## Insoluble proteins of heated Caenorhabditis elegans lysate with added small heat shock proteins Hsp17, Hsp16.2 or Sip1 [1-199 of 1195]

Lysate from mixed-stage worms lacking the small heat shock protein Hsp17 was heated to 37 °C for 90 min, either alone or with recombinant Hsp17, Hsp16.2 or Sip1. The pelleted, insoluble material was then profiled. Small heat shock proteins can either hold unfolding proteins in solution or co-aggregate with them into larger insoluble assemblies. Comparing the pellets shows which lysate proteins each chaperone pulls into the insoluble fraction.

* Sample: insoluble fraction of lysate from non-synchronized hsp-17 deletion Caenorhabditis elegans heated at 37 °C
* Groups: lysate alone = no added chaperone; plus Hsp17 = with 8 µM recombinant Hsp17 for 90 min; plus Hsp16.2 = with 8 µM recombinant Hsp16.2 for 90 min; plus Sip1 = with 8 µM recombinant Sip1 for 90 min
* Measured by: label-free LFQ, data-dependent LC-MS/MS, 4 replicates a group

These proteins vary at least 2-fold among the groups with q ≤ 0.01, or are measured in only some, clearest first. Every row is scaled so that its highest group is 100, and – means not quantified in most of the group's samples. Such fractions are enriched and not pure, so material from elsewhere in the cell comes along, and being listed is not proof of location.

Enolase (enol-1): lysate alone = 12, plus Hsp17 = 100, plus Hsp16.2 = 7, plus Sip1 = 41; 3(2), 5-BisPhosphate NucleoTidase 1 homolog (bpnt-1): lysate alone = 7, plus Hsp17 = 65, plus Hsp16.2 = 5, plus Sip1 = 100; Inorganic pyrophosphatase 1 (pyp-1): lysate alone = <1, plus Hsp17 = 100, plus Hsp16.2 = 1, plus Sip1 = 27; M20_dimer domain-containing protein (pes-9): lysate alone = 14, plus Hsp17 = 66, plus Hsp16.2 = 2, plus Sip1 = 100; Troponin C, isoform 2 (tnc-2): lysate alone = –, plus Hsp17 = 100, plus Hsp16.2 = –, plus Sip1 = 1; ADP-Ribosylation Factor related (arf-3): lysate alone = 5, plus Hsp17 = 61, plus Hsp16.2 = 12, plus Sip1 = 100; 4-alpha-glucanotransferase (agl-1): lysate alone = 21, plus Hsp17 = 45, plus Hsp16.2 = 5, plus Sip1 = 100; CHK domain-containing protein (CELE_T16G1.7): lysate alone = 5, plus Hsp17 = 65, plus Hsp16.2 = –, plus Sip1 = 100; Phosphoinositide phospholipase C (plc-4): lysate alone = 4, plus Hsp17 = 51, plus Hsp16.2 = 3, plus Sip1 = 100.
MYG1 protein C27H6.8 (C27H6.8): lysate alone = 15, plus Hsp17 = 32, plus Hsp16.2 = 4, plus Sip1 = 100; Nuclear protein localization protein 4 homolog 1 (npl-4.1): lysate alone = 6, plus Hsp17 = 67, plus Hsp16.2 = 4, plus Sip1 = 100; Acyl-peptide hydrolase (dpf-4): lysate alone = 21, plus Hsp17 = 47, plus Hsp16.2 = 5, plus Sip1 = 100; HpcH_HpaI domain-containing protein (C01G10.7): lysate alone = 7, plus Hsp17 = 100, plus Hsp16.2 = 6, plus Sip1 = 92; TransThyretin-Related family domain (ttr-48): lysate alone = 8, plus Hsp17 = 58, plus Hsp16.2 = 7, plus Sip1 = 100; Ribosome biogenesis regulatory protein homolog (rrsr-1): lysate alone = 10, plus Hsp17 = 33, plus Hsp16.2 = 100, plus Sip1 = 5; Phosphoglycolate phosphatase (CELE_F09C3.2): lysate alone = 9, plus Hsp17 = 66, plus Hsp16.2 = 9, plus Sip1 = 100; RPOLD domain-containing protein (rpb-3): lysate alone = 9, plus Hsp17 = 68, plus Hsp16.2 = 6, plus Sip1 = 100; Sjogren Syndrome antigen B homolog (ssb-1): lysate alone = 40, plus Hsp17 = 35, plus Hsp16.2 = 100, plus Sip1 = 8.
RRM domain-containing protein (nifk-1): lysate alone = 32, plus Hsp17 = 42, plus Hsp16.2 = 100, plus Sip1 = 3; Histone-lysine N-methyltransferase set-26 (set-26): lysate alone = 29, plus Hsp17 = 61, plus Hsp16.2 = 100, plus Sip1 = 6; Acidic leucine-rich nuclear phosphoprotein 32-related protein 1 (F33H2.3): lysate alone = 100, plus Hsp17 = 55, plus Hsp16.2 = 64, plus Sip1 = 2; Small Glutamine-rich Tetratrico repeat protein (sgt-1): lysate alone = 100, plus Hsp17 = 10, plus Hsp16.2 = 66, plus Sip1 = 4; Paralysed Arrest at Two-fold (pat-10): lysate alone = –, plus Hsp17 = 100, plus Hsp16.2 = 4, plus Sip1 = 22; Dihydropyrimidinase 2 (dhp-2): lysate alone = 25, plus Hsp17 = 44, plus Hsp16.2 = 7, plus Sip1 = 100; ThioredoXin-Like (txl-1): lysate alone = 22, plus Hsp17 = 100, plus Hsp16.2 = 5, plus Sip1 = 11; 60S ribosomal protein L34 (rpl-34): lysate alone = 26, plus Hsp17 = 45, plus Hsp16.2 = 100, plus Sip1 = 14; Monoglyceride lipase faah-4 (faah-4): lysate alone = 6, plus Hsp17 = 65, plus Hsp16.2 = 9, plus Sip1 = 100.
Tripeptidyl-peptidase 2 (tpp-2): lysate alone = 30, plus Hsp17 = 71, plus Hsp16.2 = 8, plus Sip1 = 100; Probable GMP synthase [glutamine-hydrolyzing] (gmps-1): lysate alone = 18, plus Hsp17 = 81, plus Hsp16.2 = 4, plus Sip1 = 100; Matrin-type domain-containing protein (CELE_T13H5.4): lysate alone = 20, plus Hsp17 = 70, plus Hsp16.2 = 6, plus Sip1 = 100; Hydantoinase_B domain-containing protein (CELE_Y38F2AR.12): lysate alone = 49, plus Hsp17 = 58, plus Hsp16.2 = 8, plus Sip1 = 100; 40S ribosomal protein S30 (rps-30): lysate alone = 32, plus Hsp17 = 31, plus Hsp16.2 = 100, plus Sip1 = 11; Large ribosomal subunit protein eL37 (rpl-37.2): lysate alone = 24, plus Hsp17 = 41, plus Hsp16.2 = 100, plus Sip1 = 11; Golgi-specific brefeldin A-resistance guanine nucleotide exchange factor 1 homolog (gbf-1): lysate alone = 4, plus Hsp17 = 68, plus Hsp16.2 = 16, plus Sip1 = 100; Xaa-Pro aminopeptidase app-1 (app-1): lysate alone = 10, plus Hsp17 = 81, plus Hsp16.2 = 3, plus Sip1 = 100; Twitchin (unc-22): lysate alone = 41, plus Hsp17 = 100, plus Hsp16.2 = 79, plus Sip1 = 12.
Ubiquitin carboxyl-terminal hydrolase (usp-5): lysate alone = 44, plus Hsp17 = 52, plus Hsp16.2 = 12, plus Sip1 = 100; Aldo_ket_red domain-containing protein (C07D8.6): lysate alone = 24, plus Hsp17 = 90, plus Hsp16.2 = 4, plus Sip1 = 100; Large ribosomal subunit protein eL8 (rpl-7A): lysate alone = 21, plus Hsp17 = 51, plus Hsp16.2 = 100, plus Sip1 = 15; Serine carboxypeptidase ctsa-1.1 (ctsa-1.1): lysate alone = 20, plus Hsp17 = 42, plus Hsp16.2 = 6, plus Sip1 = 100; Nucleolar protein 16 (CELE_F49E2.5): lysate alone = 12, plus Hsp17 = 53, plus Hsp16.2 = 100, plus Sip1 = 15; Acetoacetyl-CoA synthetase (sur-5): lysate alone = 16, plus Hsp17 = 100, plus Hsp16.2 = 10, plus Sip1 = 95; UPF0587 protein F46B6.12 (F46B6.12): lysate alone = –, plus Hsp17 = 100, plus Hsp16.2 = 6, plus Sip1 = 65; Small ribosomal subunit protein eS8 (rps-8): lysate alone = 28, plus Hsp17 = 62, plus Hsp16.2 = 100, plus Sip1 = 20; DnaJ homolog subfamily C member 2 (dnj-11): lysate alone = 21, plus Hsp17 = 32, plus Hsp16.2 = 100, plus Sip1 = 10.
Hypoxia up-regulated protein 1 (CELE_T24H7.2): lysate alone = 13, plus Hsp17 = 100, plus Hsp16.2 = 8, plus Sip1 = 82; Troponin I 4 (tni-4): lysate alone = 7, plus Hsp17 = 61, plus Hsp16.2 = 100, plus Sip1 = 22; Nuclear Pore complex Protein (npp-21): lysate alone = 3, plus Hsp17 = 76, plus Hsp16.2 = 96, plus Sip1 = 100; 2,3-bisphosphoglycerate-independent phosphoglycerate mutase (ipgm-1): lysate alone = 34, plus Hsp17 = 53, plus Hsp16.2 = 14, plus Sip1 = 100; Large ribosomal subunit protein uL3 (rpl-3): lysate alone = 27, plus Hsp17 = 54, plus Hsp16.2 = 100, plus Sip1 = 18; CSP domain-containing protein (cey-4): lysate alone = 35, plus Hsp17 = 37, plus Hsp16.2 = 100, plus Sip1 = 15; Large ribosomal subunit protein eL36 (rpl-36): lysate alone = 34, plus Hsp17 = 57, plus Hsp16.2 = 100, plus Sip1 = 17; Probable H/ACA ribonucleoprotein complex subunit 1-like protein (garr-1): lysate alone = 26, plus Hsp17 = 79, plus Hsp16.2 = 100, plus Sip1 = 6; Protein arginine N-methyltransferase 1 (prmt-1): lysate alone = 29, plus Hsp17 = 53, plus Hsp16.2 = 12, plus Sip1 = 100.
Putative H/ACA ribonucleoprotein complex subunit 4 (dkc-1): lysate alone = 9, plus Hsp17 = 63, plus Hsp16.2 = 100, plus Sip1 = 24; Small ribosomal subunit protein eS26 (rps-26): lysate alone = 27, plus Hsp17 = 52, plus Hsp16.2 = 100, plus Sip1 = 17; Hydroxy-Acyl-CoA Dehydrogenase (hacd-1): lysate alone = 6, plus Hsp17 = 100, plus Hsp16.2 = 17, plus Sip1 = 79; Large ribosomal subunit protein uL24 (rpl-26): lysate alone = 24, plus Hsp17 = 47, plus Hsp16.2 = 100, plus Sip1 = 13; Proteasome subunit beta type-1 (pbs-6): lysate alone = 15, plus Hsp17 = 54, plus Hsp16.2 = 15, plus Sip1 = 100; Large ribosomal subunit protein uL5B (rpl-11.2): lysate alone = 25, plus Hsp17 = 44, plus Hsp16.2 = 100, plus Sip1 = 17; ANK_REP_REGION domain-containing protein (CELE_F22G12.4): lysate alone = 16, plus Hsp17 = 71, plus Hsp16.2 = 11, plus Sip1 = 100; Prion-like-(Q/N-rich)-domain-bearing protein (pqn-53): lysate alone = 37, plus Hsp17 = 43, plus Hsp16.2 = 100, plus Sip1 = 12; Nucleolin homolog 1 (nucl-1): lysate alone = 27, plus Hsp17 = 46, plus Hsp16.2 = 100, plus Sip1 = 11.
ABC transporter, class F (abcf-3): lysate alone = 25, plus Hsp17 = 59, plus Hsp16.2 = 15, plus Sip1 = 100; Nuclear pore protein (npp-13): lysate alone = 12, plus Hsp17 = 69, plus Hsp16.2 = 22, plus Sip1 = 100; GEX Interacting protein (gei-4): lysate alone = 30, plus Hsp17 = 52, plus Hsp16.2 = 100, plus Sip1 = 11; Large ribosomal subunit protein uL23B (rpl-23A.2): lysate alone = 18, plus Hsp17 = 58, plus Hsp16.2 = 100, plus Sip1 = 19; Large ribosomal subunit protein uL2 (rpl-8): lysate alone = 26, plus Hsp17 = 52, plus Hsp16.2 = 100, plus Sip1 = 17; Ribosome biogenesis protein BRX1 homolog (K12H4.3): lysate alone = 10, plus Hsp17 = 83, plus Hsp16.2 = 100, plus Sip1 = 7; Molybdopterin molybdenumtransferase (moc-1): lysate alone = 23, plus Hsp17 = 73, plus Hsp16.2 = 5, plus Sip1 = 100; 60S ribosomal protein L32 (rpl-32): lysate alone = 24, plus Hsp17 = 49, plus Hsp16.2 = 100, plus Sip1 = 16; Troponin I 2 (unc-27): lysate alone = 24, plus Hsp17 = 51, plus Hsp16.2 = 100, plus Sip1 = 14.
Probable protein phosphatase 2C T23F11.1 (ppm-2): lysate alone = 17, plus Hsp17 = 39, plus Hsp16.2 = 5, plus Sip1 = 100; Glutathione S-transferase omega (C02D5.4): lysate alone = 5, plus Hsp17 = 7, plus Hsp16.2 = 4, plus Sip1 = 100; Large ribosomal subunit protein uL13 (rpl-13A): lysate alone = 27, plus Hsp17 = 49, plus Hsp16.2 = 100, plus Sip1 = 17; dUTP diphosphatase (dut-1): lysate alone = –, plus Hsp17 = 10, plus Hsp16.2 = –, plus Sip1 = 100; DNA replication licensing factor MCM2 (mcm-2): lysate alone = 12, plus Hsp17 = 67, plus Hsp16.2 = 18, plus Sip1 = 100; Large ribosomal subunit protein eL15 (rpl-15): lysate alone = 20, plus Hsp17 = 57, plus Hsp16.2 = 100, plus Sip1 = 17; Cathepsin F (tag-196): lysate alone = 4, plus Hsp17 = 66, plus Hsp16.2 = 11, plus Sip1 = 100; La-related protein 1 (larp-1): lysate alone = 8, plus Hsp17 = 72, plus Hsp16.2 = 100, plus Sip1 = 23; Small ribosomal subunit protein uS19 (rps-15): lysate alone = 31, plus Hsp17 = 41, plus Hsp16.2 = 100, plus Sip1 = 20.
Large ribosomal subunit protein eL21 (rpl-21): lysate alone = 29, plus Hsp17 = 47, plus Hsp16.2 = 100, plus Sip1 = 19; Protein LSM14 homolog car-1 (car-1): lysate alone = 44, plus Hsp17 = 39, plus Hsp16.2 = 100, plus Sip1 = 18; Enoyl-CoA Hydratase (ech-7): lysate alone = 16, plus Hsp17 = 61, plus Hsp16.2 = 9, plus Sip1 = 100; Aspartic protease 3 (asp-3): lysate alone = 9, plus Hsp17 = 51, plus Hsp16.2 = 9, plus Sip1 = 100; Large ribosomal subunit protein uL23A (rpl-23A.1): lysate alone = 21, plus Hsp17 = 62, plus Hsp16.2 = 100, plus Sip1 = 20; Peptidylprolyl isomerase (fkb-2): lysate alone = 100, plus Hsp17 = 47, plus Hsp16.2 = 86, plus Sip1 = 8; Putative phospholipase B-like 2 (F09B12.3): lysate alone = 8, plus Hsp17 = 19, plus Hsp16.2 = 7, plus Sip1 = 100; Glutathione reductase, mitochondrial (gsr-1): lysate alone = 24, plus Hsp17 = 100, plus Hsp16.2 = 10, plus Sip1 = 99; Sphingosine Phosphate Lyase (spl-3): lysate alone = 15, plus Hsp17 = 100, plus Hsp16.2 = 23, plus Sip1 = 93.
Folate-like transporter 2 (folt-2): lysate alone = 44, plus Hsp17 = 21, plus Hsp16.2 = 100, plus Sip1 = 15; Putative H/ACA ribonucleoprotein complex subunit 3 (nola-3): lysate alone = 32, plus Hsp17 = 32, plus Hsp16.2 = 100, plus Sip1 = 11; Pyruvate Dehydrogenase Phosphatase Regulatory subunit (pdpr-1): lysate alone = 16, plus Hsp17 = 54, plus Hsp16.2 = 8, plus Sip1 = 100; Histone H1.2 (hil-2): lysate alone = 33, plus Hsp17 = 43, plus Hsp16.2 = 100, plus Sip1 = 14; GTP-binding protein cgp-1 (cgp-1): lysate alone = 15, plus Hsp17 = 69, plus Hsp16.2 = 100, plus Sip1 = 33; Proliferating cell nuclear antigen (pcn-1): lysate alone = 48, plus Hsp17 = 100, plus Hsp16.2 = 9, plus Sip1 = 52; Rab GDP dissociation inhibitor (gdi-1): lysate alone = 27, plus Hsp17 = 86, plus Hsp16.2 = 16, plus Sip1 = 100; Large ribosomal subunit protein eL24 (rpl-24): lysate alone = 18, plus Hsp17 = 100, plus Hsp16.2 = 90, plus Sip1 = 33; Large ribosomal subunit protein uL30 (rpl-7): lysate alone = 22, plus Hsp17 = 61, plus Hsp16.2 = 100, plus Sip1 = 26.
60S ribosomal protein L27a (CELE_Y37E3.8): lysate alone = 23, plus Hsp17 = 51, plus Hsp16.2 = 100, plus Sip1 = 22; Peptidase_M3 domain-containing protein (CELE_ZK550.3): lysate alone = 29, plus Hsp17 = 63, plus Hsp16.2 = 13, plus Sip1 = 100; Trifunctional purine biosynthetic protein adenosine-3 (CELE_F38B6.4): lysate alone = 34, plus Hsp17 = 81, plus Hsp16.2 = 13, plus Sip1 = 100; Translational Activator of Cytochrome c Oxidase (taco-1): lysate alone = –, plus Hsp17 = 38, plus Hsp16.2 = 100, plus Sip1 = 14; Signal sequence receptor subunit gamma (trap-3): lysate alone = 100, plus Hsp17 = 19, plus Hsp16.2 = 91, plus Sip1 = 14; HotDog ACOT-type domain-containing protein (CELE_T07D3.9): lysate alone = 14, plus Hsp17 = 56, plus Hsp16.2 = 12, plus Sip1 = 100; TEP (ThiolEster containing Protein) (tep-1): lysate alone = 31, plus Hsp17 = 72, plus Hsp16.2 = 15, plus Sip1 = 100; Large ribosomal subunit protein eL22 (rpl-22): lysate alone = 19, plus Hsp17 = 59, plus Hsp16.2 = 100, plus Sip1 = 22; Actin-interacting protein 1 (unc-78): lysate alone = 12, plus Hsp17 = 100, plus Hsp16.2 = 7, plus Sip1 = 90.
Large ribosomal subunit protein uL4 (rpl-4): lysate alone = 22, plus Hsp17 = 61, plus Hsp16.2 = 100, plus Sip1 = 23; Probable S-adenosylmethionine synthase 3 (sams-3): lysate alone = 16, plus Hsp17 = 67, plus Hsp16.2 = 16, plus Sip1 = 100; Protein PAT1 homolog 1 (patr-1): lysate alone = 10, plus Hsp17 = 78, plus Hsp16.2 = 16, plus Sip1 = 100; NADH-cytochrome b5 reductase (hpo-19): lysate alone = 8, plus Hsp17 = 86, plus Hsp16.2 = 14, plus Sip1 = 100; Fatty Acid CoA Synthetase family (acs-22): lysate alone = 11, plus Hsp17 = 97, plus Hsp16.2 = 23, plus Sip1 = 100; CUE domain-containing protein (CELE_Y71F9AL.9): lysate alone = 39, plus Hsp17 = 42, plus Hsp16.2 = 100, plus Sip1 = 17; Probable imidazolonepropionase (CELE_T12A2.1): lysate alone = 38, plus Hsp17 = 76, plus Hsp16.2 = 16, plus Sip1 = 100; C-type lectin domain-containing protein 91 (clec-91): lysate alone = 13, plus Hsp17 = 62, plus Hsp16.2 = 13, plus Sip1 = 100; Uterine Lumin Expressed/locailized (ule-3): lysate alone = 5, plus Hsp17 = 100, plus Hsp16.2 = 23, plus Sip1 = 39.
TransThyretin-Related family domain (ttr-44): lysate alone = 95, plus Hsp17 = 4, plus Hsp16.2 = 100, plus Sip1 = 84; Delta(24)-sterol reductase homolog dhcr-24 (dhcr-24): lysate alone = 9, plus Hsp17 = 38, plus Hsp16.2 = 9, plus Sip1 = 100; Methanethiol oxidase (CELE_Y37A1B.5): lysate alone = 16, plus Hsp17 = 51, plus Hsp16.2 = 10, plus Sip1 = 100; HABP4_PAI-RBP1 domain-containing protein (vig-1): lysate alone = 35, plus Hsp17 = 52, plus Hsp16.2 = 100, plus Sip1 = 18; Glutaredoxin (glrx-5): lysate alone = 13, plus Hsp17 = 100, plus Hsp16.2 = 14, plus Sip1 = 54; Suppressor of Ty 6 homolog (emb-5): lysate alone = 38, plus Hsp17 = 69, plus Hsp16.2 = 17, plus Sip1 = 100; Large ribosomal subunit protein eL28 (rpl-28): lysate alone = 36, plus Hsp17 = 42, plus Hsp16.2 = 100, plus Sip1 = 19; FIP (Fungus-Induced Protein) Related (CELE_ZK813.3): lysate alone = 69, plus Hsp17 = 16, plus Hsp16.2 = 100, plus Sip1 = –; Small ribosomal subunit protein uS9m (mrps-9): lysate alone = 14, plus Hsp17 = 78, plus Hsp16.2 = 100, plus Sip1 = 32.
RNA polymerase II subunit A C-terminal domain phosphatase (fcp-1): lysate alone = 15, plus Hsp17 = 53, plus Hsp16.2 = 14, plus Sip1 = 100; USP domain-containing protein (CELE_T05H10.1): lysate alone = 48, plus Hsp17 = 46, plus Hsp16.2 = 9, plus Sip1 = 100; CHK domain-containing protein (CELE_F49C12.7): lysate alone = 24, plus Hsp17 = 63, plus Hsp16.2 = 14, plus Sip1 = 100; Small ribosomal subunit protein eS6 (rps-6): lysate alone = 28, plus Hsp17 = 57, plus Hsp16.2 = 100, plus Sip1 = 21; UDP-glucuronosyltransferase (ugt-62): lysate alone = 15, plus Hsp17 = 81, plus Hsp16.2 = 9, plus Sip1 = 100; Methyltransf_11 domain-containing protein (C51E3.9): lysate alone = 39, plus Hsp17 = 89, plus Hsp16.2 = 14, plus Sip1 = 100; Eukaryotic Initiation Factor (eif-3.j): lysate alone = 100, plus Hsp17 = 62, plus Hsp16.2 = 96, plus Sip1 = 8; MO25 (MOuse embryo scaffolding Protein) homolog (mop-25.1): lysate alone = 7, plus Hsp17 = 92, plus Hsp16.2 = 38, plus Sip1 = 100; Protein hsr-9 (hsr-9): lysate alone = 17, plus Hsp17 = 76, plus Hsp16.2 = 100, plus Sip1 = 16.
Large ribosomal subunit protein eL43 (rpl-37A): lysate alone = 28, plus Hsp17 = 50, plus Hsp16.2 = 100, plus Sip1 = 19; Ubiquitin-like protein 1-ribosomal protein eS31 fusion protein (rps-27A): lysate alone = 31, plus Hsp17 = 63, plus Hsp16.2 = 100, plus Sip1 = 20; Intestinal acid PHOsphatase (pho-14): lysate alone = 14, plus Hsp17 = 33, plus Hsp16.2 = –, plus Sip1 = 100; Large ribosomal subunit protein eL42 (rpl-36A): lysate alone = 17, plus Hsp17 = 42, plus Hsp16.2 = 100, plus Sip1 = 12; Elongation factor Tu, mitochondrial (tufm-2): lysate alone = 22, plus Hsp17 = 100, plus Hsp16.2 = 10, plus Sip1 = 78; UBA_e1_C domain-containing protein (uba-1): lysate alone = 75, plus Hsp17 = 48, plus Hsp16.2 = 26, plus Sip1 = 100; Glucose-6-phosphate isomerase (gpi-1): lysate alone = 65, plus Hsp17 = 69, plus Hsp16.2 = 24, plus Sip1 = 100; Glycine--tRNA ligase (gars-1): lysate alone = 40, plus Hsp17 = 58, plus Hsp16.2 = 14, plus Sip1 = 100; COP9 signalosome complex subunit 3 (csn-3): lysate alone = 24, plus Hsp17 = 95, plus Hsp16.2 = 13, plus Sip1 = 100.
Large ribosomal subunit protein uL29 (rpl-35): lysate alone = 19, plus Hsp17 = 53, plus Hsp16.2 = 100, plus Sip1 = 15; Proteasome activator complex subunit 3 (CELE_Y66D12A.9): lysate alone = 14, plus Hsp17 = 100, plus Hsp16.2 = 16, plus Sip1 = 100; 60S ribosome subunit biogenesis protein NIP7 homolog (C43E11.9): lysate alone = 12, plus Hsp17 = 100, plus Hsp16.2 = 32, plus Sip1 = 72; Transket_pyr domain-containing protein (bckd-1b): lysate alone = 14, plus Hsp17 = 78, plus Hsp16.2 = 8, plus Sip1 = 100; SAP domain-containing protein (ccar-1): lysate alone = 34, plus Hsp17 = 100, plus Hsp16.2 = 7, plus Sip1 = 8; 60S ribosomal protein L30 (rpl-30): lysate alone = 18, plus Hsp17 = 100, plus Hsp16.2 = 85, plus Sip1 = 41; Slit-like 3 protein (CELE_Y53H1B.2): lysate alone = 21, plus Hsp17 = 89, plus Hsp16.2 = 15, plus Sip1 = 100; Probable ADP-dependent glucokinase (C50D2.7): lysate alone = 28, plus Hsp17 = 100, plus Hsp16.2 = 17, plus Sip1 = 88; 60S ribosomal protein L14 (rpl-14): lysate alone = 32, plus Hsp17 = 55, plus Hsp16.2 = 100, plus Sip1 = 26.
NHL (Ring finger b-box coiled coil) domain containing (nhl-2): lysate alone = 24, plus Hsp17 = 69, plus Hsp16.2 = 9, plus Sip1 = 100; Probable 2-oxoadipate dehydrogenase complex component E1 homolog (ogdh-2): lysate alone = 18, plus Hsp17 = 73, plus Hsp16.2 = 8, plus Sip1 = 100; V-type proton ATPase 116 kDa subunit a 2 (vha-5): lysate alone = 100, plus Hsp17 = 31, plus Hsp16.2 = 92, plus Sip1 = 25; Gelsolin-like protein 1 (gsnl-1): lysate alone = –, plus Hsp17 = 100, plus Hsp16.2 = 10, plus Sip1 = 78; Raptor_N domain-containing protein (daf-15): lysate alone = 23, plus Hsp17 = 65, plus Hsp16.2 = 15, plus Sip1 = 100; Small ribosomal subunit protein uS5 (rps-2): lysate alone = 35, plus Hsp17 = 53, plus Hsp16.2 = 100, plus Sip1 = 25; RNA helicase (ddx-27): lysate alone = 15, plus Hsp17 = 100, plus Hsp16.2 = 93, plus Sip1 = 28; Ribosome production factor 2 homolog (Y54E10A.10): lysate alone = 11, plus Hsp17 = 92, plus Hsp16.2 = 100, plus Sip1 = 23; Large ribosomal subunit protein uL22 (rpl-17): lysate alone = 25, plus Hsp17 = 93, plus Hsp16.2 = 100, plus Sip1 = 31.
Large ribosomal subunit protein eL13 (rpl-13): lysate alone = 17, plus Hsp17 = 76, plus Hsp16.2 = 100, plus Sip1 = 22; V-type proton ATPase 16 kDa proteolipid subunit c 3 (vha-2): lysate alone = 100, plus Hsp17 = 15, plus Hsp16.2 = 67, plus Sip1 = 16; Cysteine synthase 3 (cysl-3): lysate alone = 43, plus Hsp17 = 87, plus Hsp16.2 = 9, plus Sip1 = 100; ADP-ribosylation factor 1-like 2 (arf-1): lysate alone = 21, plus Hsp17 = 73, plus Hsp16.2 = 20, plus Sip1 = 100; Retinoid-inducible serine carboxypeptidase (CELE_Y32F6A.5): lysate alone = 20, plus Hsp17 = 14, plus Hsp16.2 = 20, plus Sip1 = 100; Piezo-type mechanosensitive ion channel component 1 (pezo-1): lysate alone = 100, plus Hsp17 = 24, plus Hsp16.2 = 81, plus Sip1 = 25; Mitochondrial Ribosomal Protein, Small (mrps-11): lysate alone = 37, plus Hsp17 = 40, plus Hsp16.2 = 100, plus Sip1 = 18; 40S ribosomal protein S18 (rps-18): lysate alone = 33, plus Hsp17 = 47, plus Hsp16.2 = 100, plus Sip1 = 24; Probable small nuclear ribonucleoprotein Sm D1 (snr-3): lysate alone = 3, plus Hsp17 = 100, plus Hsp16.2 = 42, plus Sip1 = 53.
Probable ATP-dependent RNA helicase DDX55 homolog (ZK512.2): lysate alone = 18, plus Hsp17 = 59, plus Hsp16.2 = 100, plus Sip1 = 33; Putative pyridoxamine 5'-phosphate oxidase (F57B9.1): lysate alone = 39, plus Hsp17 = 100, plus Hsp16.2 = 11, plus Sip1 = 79; Kinesin-like protein klp-12 (klp-12): lysate alone = 22, plus Hsp17 = 100, plus Hsp16.2 = 20, plus Sip1 = 58; Methionine aminopeptidase (map-1): lysate alone = 17, plus Hsp17 = 67, plus Hsp16.2 = 14, plus Sip1 = 100; Stomatin-like protein stl-1 (stl-1): lysate alone = –, plus Hsp17 = 63, plus Hsp16.2 = 13, plus Sip1 = 100; m7GpppX diphosphatase (dcs-1): lysate alone = 36, plus Hsp17 = 56, plus Hsp16.2 = 16, plus Sip1 = 100; Kinesin-like protein (klp-7): lysate alone = 10, plus Hsp17 = 100, plus Hsp16.2 = 16, plus Sip1 = 56; 4-phosphopantetheine phosphatase (pnk-4): lysate alone = 25, plus Hsp17 = 56, plus Hsp16.2 = 14, plus Sip1 = 100; Small ribosomal subunit protein eS25 (rps-25): lysate alone = 28, plus Hsp17 = 65, plus Hsp16.2 = 100, plus Sip1 = 24.
PERMeable eggshell (perm-2): lysate alone = 87, plus Hsp17 = 37, plus Hsp16.2 = 100, plus Sip1 = 21; Small ribosomal subunit protein uS4 (rps-9): lysate alone = 29, plus Hsp17 = 83, plus Hsp16.2 = 100, plus Sip1 = 33; BTB domain-containing protein (ivns-1): lysate alone = 24, plus Hsp17 = 22, plus Hsp16.2 = 14, plus Sip1 = 100; ACaD (ACAD, acyl-CoA Dehydrogenase) Sequence homolog (acds-10): lysate alone = 22, plus Hsp17 = 100, plus Hsp16.2 = 26, plus Sip1 = 90; Isocitrate dehydrogenase (idh-1): lysate alone = 44, plus Hsp17 = 89, plus Hsp16.2 = 32, plus Sip1 = 100; Ribosome assembly factor mrt4 (CELE_F10E7.5): lysate alone = 9, plus Hsp17 = 100, plus Hsp16.2 = 26, plus Sip1 = 35; Piwi domain-containing protein (C04F12.1): lysate alone = 14, plus Hsp17 = 100, plus Hsp16.2 = 96, plus Sip1 = 74; Beta-lactamase-like protein 2 homolog (Y53F4B.39): lysate alone = 32, plus Hsp17 = 85, plus Hsp16.2 = 13, plus Sip1 = 100; Complex III subunit VII (CELE_T02H6.11): lysate alone = 15, plus Hsp17 = 66, plus Hsp16.2 = 23, plus Sip1 = 100.
Uncharacterized protein R05D3.9 (R05D3.9/R05D3.10): lysate alone = 27, plus Hsp17 = 87, plus Hsp16.2 = 14, plus Sip1 = 100; Large ribosomal subunit protein eL27 (rpl-27): lysate alone = 18, plus Hsp17 = 96, plus Hsp16.2 = 100, plus Sip1 = 31; Small ribosomal subunit protein uS9 (rps-16): lysate alone = 28, plus Hsp17 = 73, plus Hsp16.2 = 100, plus Sip1 = 35; 26S rRNA (cytosine-C(5))-methyltransferase nsun-1 (nsun-1): lysate alone = 13, plus Hsp17 = 61, plus Hsp16.2 = 100, plus Sip1 = 15; 40S ribosomal protein S11 (rps-11): lysate alone = 19, plus Hsp17 = 50, plus Hsp16.2 = 100, plus Sip1 = 23; Large ribosomal subunit protein uL16 (rpl-10L): lysate alone = 22, plus Hsp17 = 52, plus Hsp16.2 = 100, plus Sip1 = 23; Small ribosomal subunit protein mS31 (mrps-31): lysate alone = 20, plus Hsp17 = 57, plus Hsp16.2 = 100, plus Sip1 = 36; Uncharacterized protein (C46G7.2): lysate alone = 10, plus Hsp17 = 63, plus Hsp16.2 = 16, plus Sip1 = 100; NEDD8-activating enzyme E1 regulatory subunit (ula-1): lysate alone = 45, plus Hsp17 = 57, plus Hsp16.2 = 15, plus Sip1 = 100.
Uncharacterized protein C45G9.5 (C45G9.5): lysate alone = 59, plus Hsp17 = 80, plus Hsp16.2 = 18, plus Sip1 = 100.

Many proteins, such as bpnt-1, pes-9, arf-3, npl-4.1 and dpf-4, are enriched in the pellets with Sip1 and Hsp17 but are low with Hsp16.2 or without chaperone. This fits both chaperones co-aggregating with their substrates, and the pellets with these two chaperones also held more material overall. With Hsp16.2, the pellet instead is enriched in nucleolar and RNA-processing proteins such as rrsr-1, nifk-1 and ssb-1, while muscle troponin C proteins (tnc-2, pat-10) were detected mainly with Hsp17.